**Metabolite profile of hippocampus, cortex and dorsal vagal complex in streptozotocin-diabetic and control mice after microwave fixation**

Mice were given streptozotocin, a toxin that destroys pancreatic insulin-producing beta cells and models type 1 diabetes, or vehicle. They were then killed by focused high-power microwave irradiation, which inactivates brain enzymes in under a second and so avoids the post-mortem glucose and glycogen breakdown seen with conventional dissection. Hippocampus, cortex and the dorsal vagal complex of the brainstem were dissected, and their extracts were analysed by GC-MS.

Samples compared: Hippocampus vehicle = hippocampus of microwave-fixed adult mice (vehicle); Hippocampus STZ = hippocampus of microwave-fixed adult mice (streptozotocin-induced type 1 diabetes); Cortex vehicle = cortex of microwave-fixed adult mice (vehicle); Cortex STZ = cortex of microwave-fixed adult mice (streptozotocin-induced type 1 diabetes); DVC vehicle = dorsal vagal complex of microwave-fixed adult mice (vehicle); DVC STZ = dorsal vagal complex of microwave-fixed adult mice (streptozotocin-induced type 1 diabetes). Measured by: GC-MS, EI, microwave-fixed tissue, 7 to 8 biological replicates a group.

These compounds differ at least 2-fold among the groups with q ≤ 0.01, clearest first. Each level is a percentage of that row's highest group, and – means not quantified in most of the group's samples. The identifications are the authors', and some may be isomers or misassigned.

| metabolite | Hippocampus vehicle | Hippocampus STZ | Cortex vehicle | Cortex STZ | DVC vehicle | DVC STZ |
| --- | --- | --- | --- | --- | --- | --- |
| Taurine | 59 | 44 | 100 | 57 | 10 | 8 |
| Glycine | 17 | 17 | 13 | 16 | 100 | 92 |
| Glucosamine | 9 | 11 | 23 | 31 | 100 | 99 |
| Cholesterol | 94 | 94 | 98 | 100 | 12 | 9 |
| Glucose | 25 | 100 | 17 | 96 | 29 | 87 |
| Fructose 6-phosphate | 96 | 87 | 100 | 86 | 43 | 21 |
| Stearic acid | 100 | 98 | 63 | 70 | 40 | 25 |
| Glycogen | 56 | 97 | 71 | 100 | 19 | 17 |
| Pyrophosphate | 74 | 41 | 100 | 62 | 33 | 8 |
| Dehydroascorbic acid | 100 | 74 | 87 | 67 | 34 | 36 |
| AMP | 35 | 32 | 100 | 55 | 19 | 15 |
| Fructose | 25 | 100 | 15 | 84 | 20 | 60 |
| Glucose 6-phosphate | 52 | 74 | 60 | 100 | 28 | 27 |
| Threonine | 100 | 77 | 93 | 100 | 52 | 34 |
| Phenylalanine | 60 | 39 | 22 | 22 | 100 | 70 |
| Valine | 42 | 73 | 39 | 100 | 36 | 61 |
| Lysine | 29 | 19 | 29 | 19 | 100 | 56 |
| myo-Inositol | 69 | 60 | 43 | 45 | 100 | 97 |
| Isoleucine | 57 | 79 | 42 | 94 | 55 | 100 |
| Leucine | 53 | 87 | 43 | 100 | 46 | 95 |
| Glycerol 1-phosphate | 78 | 66 | 100 | 70 | 42 | 32 |
| Galactosamine | 89 | 100 | 46 | 51 | 60 | 80 |
| Mannose | 43 | 46 | 92 | 100 | 37 | 38 |
| Glutamic acid | 66 | 53 | 100 | 70 | 51 | 38 |
| Spermidine | 81 | 77 | 63 | 100 | 26 | 20 |
| Tyrosine | 100 | 66 | 82 | 74 | 60 | 31 |
| Succinic acid | 30 | 45 | 27 | 44 | 100 | 64 |
| Sorbitol | 62 | 100 | 51 | 92 | 35 | 60 |
| Dihydroxyacetone phosphate | 19 | 65 | 37 | 100 | 19 | 27 |
| Palmitic acid | 100 | 95 | 53 | 72 | 64 | 40 |
| Galactose | 47 | 75 | 50 | 52 | 100 | 99 |
| Aspartic acid | 77 | 57 | 100 | 71 | 52 | 35 |
| Pyruvic acid | 86 | 40 | 47 | 46 | 100 | 59 |

Glucose, fructose and sorbitol are higher in the diabetic animals in all three regions, which fits hyperglycaemia feeding the polyol pathway. Glycine, a major inhibitory transmitter of the brainstem, peaks in the dorsal vagal complex, while taurine is highest in cortex. Cholesterol and stearic acid are much lower in the dorsal vagal complex than in the forebrain regions; these lipids are poorly recovered in a polar 50% methanol extract, so their regional levels should be read with caution.